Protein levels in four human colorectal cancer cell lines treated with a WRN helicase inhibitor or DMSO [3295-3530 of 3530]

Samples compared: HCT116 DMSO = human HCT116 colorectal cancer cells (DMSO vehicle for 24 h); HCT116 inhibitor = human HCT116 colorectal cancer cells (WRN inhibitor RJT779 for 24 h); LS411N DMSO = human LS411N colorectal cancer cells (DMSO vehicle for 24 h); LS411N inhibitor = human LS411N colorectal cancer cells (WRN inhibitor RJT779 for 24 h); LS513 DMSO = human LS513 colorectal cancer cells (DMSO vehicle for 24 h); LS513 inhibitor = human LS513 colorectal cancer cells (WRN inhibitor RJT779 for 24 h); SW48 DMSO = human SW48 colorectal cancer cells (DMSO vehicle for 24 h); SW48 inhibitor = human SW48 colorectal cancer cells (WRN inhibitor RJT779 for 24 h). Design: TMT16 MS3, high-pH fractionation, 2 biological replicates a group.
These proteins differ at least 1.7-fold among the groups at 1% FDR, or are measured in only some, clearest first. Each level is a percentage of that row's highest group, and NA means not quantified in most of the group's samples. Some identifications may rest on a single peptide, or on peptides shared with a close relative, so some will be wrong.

gene	name	HCT116 DMSO	HCT116 inhibitor	LS411N DMSO	LS411N inhibitor	LS513 DMSO	LS513 inhibitor	SW48 DMSO	SW48 inhibitor
PI4K2A	Phosphatidylinositol 4-kinase type 2-alpha	85	100	78	74	68	79	46	48
KIAA1143	Uncharacterized protein KIAA1143	78	78	56	50	62	68	95	100
ABCF1	ATP-binding cassette sub-family F member 1	82	70	78	88	99	100	62	54
CARM1	Histone-arginine methyltransferase CARM1	100	98	59	49	65	52	100	95
MAX	Protein max	49	52	57	61	66	80	85	100
ZMYND8	MYND-type zinc finger-containing chromatin reader ZMYND8	61	58	100	95	49	48	50	50
MINDY3	Ubiquitin carboxyl-terminal hydrolase MINDY-3	95	100	53	51	61	59	57	65
ANKLE2	Ankyrin repeat and LEM domain-containing protein 2	48	52	83	89	80	82	100	79
WDR81	WD repeat-containing protein 81	47	56	59	55	58	58	86	100
OXSM	3-oxoacyl-[acyl-carrier-protein] synthase, mitochondrial	100	97	53	48	91	93	100	98
THOC5	THO complex subunit 5	56	53	80	83	63	62	95	100
TRMT5	tRNA (guanine(37)-N(1))-methyltransferase	88	87	59	56	67	59	100	100
API5	Apoptosis inhibitor 5	75	80	99	100	51	54	75	82
MESD	LRP chaperone MESD	60	52	100	94	68	73	55	51
HYOU1	Hypoxia up-regulated protein 1	56	57	100	94	79	74	69	66
NUP35	Nucleoporin NUP35	84	94	100	94	51	50	73	82
PDPR	Pyruvate dehydrogenase phosphatase regulatory subunit, mitochondrial	56	58	58	52	51	47	98	100
SGSM3	Small G protein signaling modulator 3	53	51	54	56	94	100	100	92
C7orf25	UPF0415 protein C7orf25	47	47	74	79	94	95	100	99
KIF21A	Kinesin-like protein KIF21A	94	100	72	66	48	49	93	93
LRPAP1	Alpha-2-macroglobulin receptor-associated protein	67	74	100	92	49	53	57	70
NASP	Nuclear autoantigenic sperm protein	100	89	85	77	52	53	80	75
EXOSC6	Exosome complex component MTR3	84	85	100	90	68	51	88	99
ASCC3	Activating signal cointegrator 1 complex subunit 3	86	100	53	57	99	96	78	99
TPI1	Triosephosphate isomerase	60	61	100	97	54	57	55	53
KANK1	KN motif and ankyrin repeat domain-containing protein 1	49	52	100	89	94	87	58	55
DRAP1	Dr1-associated corepressor	92	89	49	49	55	69	100	91
FARSA	Phenylalanine--tRNA ligase alpha subunit	88	88	57	51	89	100	67	62
GEMIN5	Gem-associated protein 5	100	90	77	77	56	54	61	60
SART3	Spliceosome associated factor 3, U4/U6 recycling protein	90	85	69	79	60	57	93	100
NEURL4	Neuralized-like protein 4	95	100	63	58	50	47	72	87
PNO1	RNA-binding protein PNO1	81	100	61	69	82	95	49	72
KIF1C	Kinesin-like protein KIF1C	69	78	57	50	84	89	98	100
EDF1	Endothelial differentiation-related factor 1	100	100	50	48	65	60	78	70
CUL4B	Cullin-4B	100	93	64	78	52	55	91	86
NSUN5	28S rRNA (cytosine-C(5))-methyltransferase	97	100	57	50	85	72	70	70
ACTR1A	Alpha-centractin	87	100	63	52	68	55	67	55
TRMT2A	tRNA (uracil-5-)-methyltransferase homolog A	91	89	57	51	66	74	89	100
TNPO3	Transportin-3	57	56	100	95	74	82	59	59
INTS2	Integrator complex subunit 2	98	100	55	55	86	77	60	61
RAB10	Ras-related protein Rab-10	61	56	71	73	96	100	68	56
CANX	Calnexin	58	54	91	91	100	91	68	61
AP3D1	AP-3 complex subunit delta-1	97	100	54	65	92	96	82	86
SPATA5		92	100	54	55	61	61	70	66
ME2	NAD-dependent malic enzyme, mitochondrial	64	71	62	62	55	52	95	100
ROCK2	Rho-associated protein kinase 2	87	78	55	57	100	95	66	57
TSEN34	tRNA-splicing endonuclease subunit Sen34	100	100	94	94	97	92	51	61
TMOD3	Tropomodulin-3	64	71	63	62	89	100	52	58
CHMP2A	Charged multivesicular body protein 2a	57	59	62	64	93	100	59	68
DPH2	2-(3-amino-3-carboxypropyl)histidine synthase subunit 2	84	86	100	93	51	52	60	56
ARFIP1	Arfaptin-1	53	48	75	85	100	100	60	52
PSMD1	26S proteasome non-ATPase regulatory subunit 1	100	97	59	51	82	75	67	64
MAP2K4	Dual specificity mitogen-activated protein kinase kinase 4	100	96	73	66	58	54	58	57
PTRHD1	Putative peptidyl-tRNA hydrolase PTRHD1	57	64	50	48	88	100	62	63
GATAD2B	Transcriptional repressor p66-beta	97	100	65	60	48	49	66	77
PFN1	Profilin-1	80	75	87	94	98	100	57	52
WDR74	WD repeat-containing protein 74	100	100	50	61	59	60	77	84
LSM1	U6 snRNA-associated Sm-like protein LSm1	98	100	71	65	49	57	57	54
AKT1	RAC-alpha serine/threonine-protein kinase	52	52	57	59	57	59	100	92
ACADVL	Very long-chain specific acyl-CoA dehydrogenase, mitochondrial	57	62	75	78	100	95	93	99
MPHOSPH10	U3 small nucleolar ribonucleoprotein protein MPP10	86	100	66	66	48	52	64	83
WDR45B	WD repeat domain phosphoinositide-interacting protein 3	96	100	64	77	82	86	51	51
CTDSPL2	CTD small phosphatase-like protein 2	96	77	99	100	53	51	96	82
COPS6	COP9 signalosome complex subunit 6	83	80	72	83	52	60	100	95
FIBP	Acidic fibroblast growth factor intracellular-binding protein	54	55	94	100	55	56	78	73
YWHAZ	14-3-3 protein zeta/delta	100	97	79	83	97	93	55	57
WAPL	Wings apart-like protein homolog	84	70	88	100	57	55	85	85
CELF1	CUGBP Elav-like family member 1	92	95	100	91	49	51	84	89
PPHLN1	Periphilin-1	72	58	100	100	50	62	74	81
TLK1	Serine/threonine-protein kinase tousled-like 1	76	67	53	49	49	51	100	96
SNRNP70	U1 small nuclear ribonucleoprotein 70 kDa	100	98	76	71	54	55	71	81
TPMT	Thiopurine S-methyltransferase	73	86	57	55	100	91	65	59
HDDC2	5'-deoxynucleotidase HDDC2	96	100	52	53	52	54	100	95
ATG7	Ubiquitin-like modifier-activating enzyme ATG7	61	56	71	77	98	100	66	66
CCT4	T-complex protein 1 subunit delta	100	92	68	64	56	53	61	54
CHD8	Chromodomain-helicase-DNA-binding protein 8	100	99	87	84	53	56	91	93
EEF2K	Eukaryotic elongation factor 2 kinase	77	80	100	96	50	54	100	92
DDX18	ATP-dependent RNA helicase DDX18	99	100	75	69	60	57	71	66
SCAPER	S phase cyclin A-associated protein in the endoplasmic reticulum	51	52	82	100	52	55	84	92
ZYG11B	Protein zyg-11 homolog B	100	89	55	51	54	56	78	84
YTHDC2	3'-5' RNA helicase YTHDC2	77	80	76	79	100	100	51	57
EIF3B	Eukaryotic translation initiation factor 3 subunit B	100	86	52	55	63	59	67	65
SYMPK	Symplekin	100	93	69	68	58	51	55	55
ALDH18A1	Delta-1-pyrroline-5-carboxylate synthase	61	69	72	78	59	50	90	100
KAT7	Histone acetyltransferase KAT7	100	92	93	95	56	51	80	81
YIPF3	Protein YIPF3	59	65	54	53	98	100	66	66
HADHA	Trifunctional enzyme subunit alpha, mitochondrial	52	50	62	65	100	95	84	92
AGL	Glycogen debranching enzyme	75	79	55	53	57	58	100	94
NDUFB7	NADH dehydrogenase [ubiquinone] 1 beta subcomplex subunit 7	80	81	52	54	92	100	63	65
LAMTOR1	Ragulator complex protein LAMTOR1	51	56	59	54	100	93	81	87
MRM3	rRNA methyltransferase 3, mitochondrial	88	100	58	52	68	66	70	77
OTULIN	Ubiquitin thioesterase otulin	57	54	87	100	89	92	68	59
ADPRHL2		95	86	50	52	74	77	93	100
TRIM33	E3 ubiquitin-protein ligase TRIM33	100	91	83	86	57	54	97	91
DDX20	Probable ATP-dependent RNA helicase DDX20	100	100	77	69	53	55	66	66
BOLA3	BolA-like protein 3	90	72	92	100	51	56	75	85
SENP3	Sentrin-specific protease 3	66	56	55	65	66	67	100	100
QTRT2	Queuine tRNA-ribosyltransferase accessory subunit 2	58	69	100	92	58	52	65	68
NKIRAS2	NF-kappa-B inhibitor-interacting Ras-like protein 2	50	50	71	73	97	100	73	88
PPCS	Phosphopantothenate--cysteine ligase	67	63	53	54	89	100	68	61
SENP2	Sentrin-specific protease 2	100	100	50	50	55	64	88	83
PHB2	Prohibitin-2	89	92	95	92	55	58	84	100
TMEM41B	Transmembrane protein 41B	96	100	53	51	69	71	59	60
TIAL1	Nucleolysin TIAR	95	100	70	65	57	50	74	60
RPL10	Large ribosomal subunit protein uL16	100	96	76	51	70	79	64	53
ZNF622	Cytoplasmic 60S subunit biogenesis factor ZNF622	97	100	63	50	77	80	70	70
NSMCE2	E3 SUMO-protein ligase NSE2	100	86	78	79	53	55	60	52
ADIPOR1	Adiponectin receptor protein 1	60	59	52	55	97	100	53	65
OSBP	Oxysterol-binding protein 1	59	54	89	89	100	98	66	64
HSPA14	Heat shock 70 kDa protein 14	69	86	100	95	70	76	56	66
RPTOR	Regulatory-associated protein of mTOR	100	98	65	75	51	57	68	74
CDK5RAP3	CDK5 regulatory subunit-associated protein 3	51	52	61	73	64	67	100	94
THOC1	THO complex subunit 1	58	54	88	95	60	62	100	95
HEATR1	HEAT repeat-containing protein 1	100	95	56	65	65	66	74	73
ZMPSTE24	CAAX prenyl protease 1 homolog	84	81	52	54	100	99	89	80
NVL	Nuclear valosin-containing protein-like	61	62	53	56	69	68	98	100
WDR77	Methylosome protein WDR77	93	100	55	59	95	78	68	52
GART	Trifunctional purine biosynthetic protein adenosine-3	100	90	67	63	88	89	52	51
CASP8	Caspase-8	100	98	56	64	76	84	54	53
EIF3M	Eukaryotic translation initiation factor 3 subunit M	100	90	61	72	56	53	60	56
PMPCB	Mitochondrial-processing peptidase subunit beta	58	63	61	57	100	97	88	90
YARS2	Tyrosine--tRNA ligase, mitochondrial	76	80	77	98	56	57	98	100
LZTFL1	Leucine zipper transcription factor-like protein 1	60	52	58	60	90	100	76	60
TBL2	Transducin beta-like protein 2	58	51	75	68	91	92	100	89
AIMP2	Aminoacyl tRNA synthase complex-interacting multifunctional protein 2	56	55	65	58	100	84	57	59
GOT1	Aspartate aminotransferase, cytoplasmic	76	70	100	89	58	54	55	55
MED8	Mediator of RNA polymerase II transcription subunit 8	82	84	75	92	56	55	87	100
MTCH1	Mitochondrial carrier homolog 1	53	51	92	100	54	58	97	81
GRPEL1	GrpE protein homolog 1, mitochondrial	97	100	72	76	50	57	73	77
SHPK	Sedoheptulokinase	93	100	74	68	51	58	78	74
CDK13	Cyclin-dependent kinase 13	72	67	68	52	65	65	100	99
RECQL	ATP-dependent DNA helicase Q1	59	56	100	98	81	80	93	82
OSBPL9	Oxysterol-binding protein-related protein 9	82	83	83	100	57	55	63	65
MTHFD1L	Monofunctional C1-tetrahydrofolate synthase, mitochondrial	82	82	100	99	55	56	77	76
DDX42	ATP-dependent RNA helicase DDX42	99	100	66	57	64	62	84	85
PNPT1	Polyribonucleotide nucleotidyltransferase 1, mitochondrial	54	54	100	90	71	77	86	94
UMPS	Uridine 5'-monophosphate synthase	88	85	100	84	64	58	53	61
ZBTB1	Zinc finger and BTB domain-containing protein 1	54	57	96	100	51	54	86	81
NIFK	MKI67 FHA domain-interacting nucleolar phosphoprotein	98	100	51	66	93	99	97	93
SAMM50	Sorting and assembly machinery component 50 homolog	52	53	57	62	85	74	100	96
RFC3	Replication factor C subunit 3	100	100	72	75	55	56	93	95
HSD17B11	Estradiol 17-beta-dehydrogenase 11	61	54	90	100	97	93	73	59
SF1	Splicing factor 1	100	92	65	55	59	62	67	62
NUMA1	Nuclear mitotic apparatus protein 1	70	71	95	90	61	55	95	100
NUBP2	Cytosolic Fe-S cluster assembly factor NUBP2	92	100	65	53	80	76	68	76
DEK	Protein DEK	58	56	90	88	83	83	100	86
GOLGA5	Golgin subfamily A member 5	57	51	62	73	92	95	100	98
STK38L	Serine/threonine-protein kinase 38-like	56	55	92	100	84	86	66	69
SAR1B	Small COPII coat GTPase SAR1B	62	61	79	76	100	98	53	61
YWHAG	14-3-3 protein gamma	68	58	74	91	79	100	52	52
APRT	Adenine phosphoribosyltransferase	77	70	53	58	90	100	67	63
DLGAP4	Disks large-associated protein 4	61	60	62	58	95	100	52	56
SETD1A	Histone-lysine N-methyltransferase SETD1A	77	68	52	57	54	54	100	86
CLASP1	CLIP-associating protein 1	100	99	82	84	56	59	88	99
ACBD3	Golgi resident protein GCP60	57	61	62	77	92	100	62	74
NACA		100	91	62	60	72	71	62	57
HAT1	Histone acetyltransferase type B catalytic subunit	91	94	100	87	58	57	61	58
FIG4	Polyphosphoinositide phosphatase	60	61	56	58	77	92	91	100
ZW10	Centromere/kinetochore protein zw10 homolog	61	57	86	100	85	87	65	57
GCFC2	Intron Large complex component GCFC2	59	60	77	70	55	52	94	100
DHX8	ATP-dependent RNA helicase DHX8	67	64	100	99	55	57	76	82
HMOX2	Heme oxygenase 2	90	91	58	56	100	94	87	73
PIGS	GPI-anchor transamidase component PIGS	60	55	66	78	99	100	79	66
TRMT10C	tRNA methyltransferase 10 homolog C	96	96	77	85	97	100	52	57
SPR	Sepiapterin reductase	54	54	100	93	72	68	97	93
VPS16	Vacuolar protein sorting-associated protein 16 homolog	68	68	53	65	100	99	96	98
STXBP1	Syntaxin-binding protein 1	64	60	66	57	97	100	81	84
TRMT1L	tRNA (guanine(27)-N(2))-dimethyltransferase	100	94	56	56	78	73	86	81
TASOR2	Protein TASOR 2	93	82	63	73	55	53	87	100
KAT5	Histone acetyltransferase KAT5	60	64	90	100	53	55	82	86
EXOC5	Exocyst complex component 5	59	52	74	78	69	75	100	90
DDX54	ATP-dependent RNA helicase DDX54	97	100	81	61	54	52	68	71
XRCC6	X-ray repair cross-complementing protein 6	100	96	72	68	57	59	79	79
SLC35A3	UDP-N-acetylglucosamine transporter	54	54	94	100	92	88	81	74
SERINC1	Serine incorporator 1	61	55	89	86	100	88	93	91
G3BP2	Ras GTPase-activating protein-binding protein 2	100	99	67	57	64	67	83	84
NHLRC2	NHL repeat-containing protein 2	100	100	83	76	67	59	60	54
NUP98	Nuclear pore complex protein Nup98-Nup96	93	100	87	87	58	55	83	80
ATP11A	Phospholipid-transporting ATPase IH	57	57	89	100	84	94	73	81
MRTO4	mRNA turnover protein 4 homolog	100	89	63	78	57	60	78	92
IRAK1	Interleukin-1 receptor-associated kinase 1	55	57	100	92	57	57	72	70
REPS1	RalBP1-associated Eps domain-containing protein 1	68	71	100	93	64	66	62	57
DDX39A	ATP-dependent RNA helicase DDX39A	85	84	99	100	59	55	62	57
USP3	Ubiquitin carboxyl-terminal hydrolase 3	72	70	94	100	58	58	53	53
SAMD4B	Protein Smaug homolog 2	85	90	55	55	70	69	98	100
TRAP1	Heat shock protein 75 kDa, mitochondrial	65	62	53	57	55	61	91	100
SUB1	Activated RNA polymerase II transcriptional coactivator p15	77	82	100	87	95	96	54	53
PSMC3	26S proteasome regulatory subunit 6A	71	69	55	57	70	71	100	91
EFR3A	Protein EFR3 homolog A	98	100	80	78	55	57	67	68
NUDT5	ADP-sugar pyrophosphatase	94	100	100	62	58	56	55	61
CPSF7	Cleavage and polyadenylation specificity factor subunit 7	58	53	96	100	75	73	97	92
VPS11	Vacuolar protein sorting-associated protein 11 homolog	67	70	53	58	96	100	96	97
TIGAR	Fructose-2,6-bisphosphatase TIGAR	55	75	60	58	76	81	68	100
NOP58	Nucleolar protein 58	95	86	89	89	55	61	100	88
BRD8	Bromodomain-containing protein 8	66	58	99	89	54	59	100	98
EDC3	Enhancer of mRNA-decapping protein 3	96	100	93	81	64	57	70	69
HAUS7	HAUS augmin-like complex subunit 7	90	95	100	97	67	75	54	55
HARS2	Histidine--tRNA ligase, mitochondrial	82	85	57	54	92	82	100	98
FARSB	Phenylalanine--tRNA ligase beta subunit	79	76	55	56	97	100	60	62
PMPCA	Mitochondrial-processing peptidase subunit alpha	56	60	67	65	99	94	84	100
UQCRC2	Cytochrome b-c1 complex subunit 2, mitochondrial	70	70	58	56	98	100	68	79
DDX6	Probable ATP-dependent RNA helicase DDX6	90	92	84	82	55	58	98	100
POLR3E	DNA-directed RNA polymerase III subunit RPC5	100	98	64	58	55	81	85	81
CLEC16A	Protein CLEC16A	56	58	55	57	100	92	78	74
DDX41	Probable ATP-dependent RNA helicase DDX41	100	100	91	93	56	60	61	64
SEC23IP	SEC23-interacting protein	99	100	88	86	78	80	56	58
PARP1	Poly [ADP-ribose] polymerase 1	92	93	86	92	60	57	100	92
DTYMK	Thymidylate kinase	99	90	99	100	99	95	67	57
MRPS31	Small ribosomal subunit protein mS31	79	90	79	73	98	100	56	60
TMF1	TATA element modulatory factor	57	57	59	55	90	100	64	64
COG8	Conserved oligomeric Golgi complex subunit 8	55	60	76	76	97	100	67	56
ATG3	Ubiquitin-like-conjugating enzyme ATG3	76	73	100	89	98	98	66	56
BAZ1A	Bromodomain adjacent to zinc finger domain protein 1A	89	88	100	93	57	57	71	75
KIFAP3	Kinesin-associated protein 3	95	98	61	58	56	56	98	100
WWP2	NEDD4-like E3 ubiquitin-protein ligase WWP2	82	66	86	97	97	100	63	55
WDR11	WD repeat-containing protein 11	81	83	56	62	100	93	87	81
PARN	Poly(A)-specific ribonuclease PARN	85	85	80	79	55	58	100	94
AHCYL1	S-adenosylhomocysteine hydrolase-like protein 1	55	62	89	100	62	67	68	72
LENG8	Leukocyte receptor cluster member 8	99	81	56	59	77	72	97	100
NXT1	NTF2-related export protein 1	64	63	87	91	55	63	100	97
TNK1	Non-receptor tyrosine-protein kinase TNK1	70	60	96	93	56	61	96	100
TRMT61B	tRNA (adenine(58)-N(1))-methyltransferase, mitochondrial	57	62	56	65	80	87	96	100
RAB11FIP1	Rab11 family-interacting protein 1	67	69	100	96	78	85	61	58
TRAPPC9	Trafficking protein particle complex subunit 9	72	78	61	65	99	100	56	60
EXOC8	Exocyst complex component 8	65	56	93	93	92	90	100	99
GNAI3	Guanine nucleotide-binding protein G(i) subunit alpha-3	82	68	87	100	99	100	57	56
MRPS24	Small ribosomal subunit protein uS3m	76	70	82	82	100	91	58	57
EML3	Echinoderm microtubule-associated protein-like 3	64	71	62	57	70	59	90	100
HEATR5B	HEAT repeat-containing protein 5B	56	60	100	89	98	93	86	85
HAUS3	HAUS augmin-like complex subunit 3	100	100	96	89	77	76	61	57
PDHA1	Pyruvate dehydrogenase E1 component subunit alpha, somatic form, mitochondrial	60	57	71	61	93	65	100	98
EIF6	Eukaryotic translation initiation factor 6	100	100	68	73	57	68	72	59
SARS		84	77	57	63	99	100	75	68
BRAF	Serine/threonine-protein kinase B-raf	90	94	57	62	66	74	100	99
GTPBP10	GTP-binding protein 10	72	76	59	59	96	100	57	62
LCLAT1	Lysocardiolipin acyltransferase 1	57	61	85	85	90	89	100	85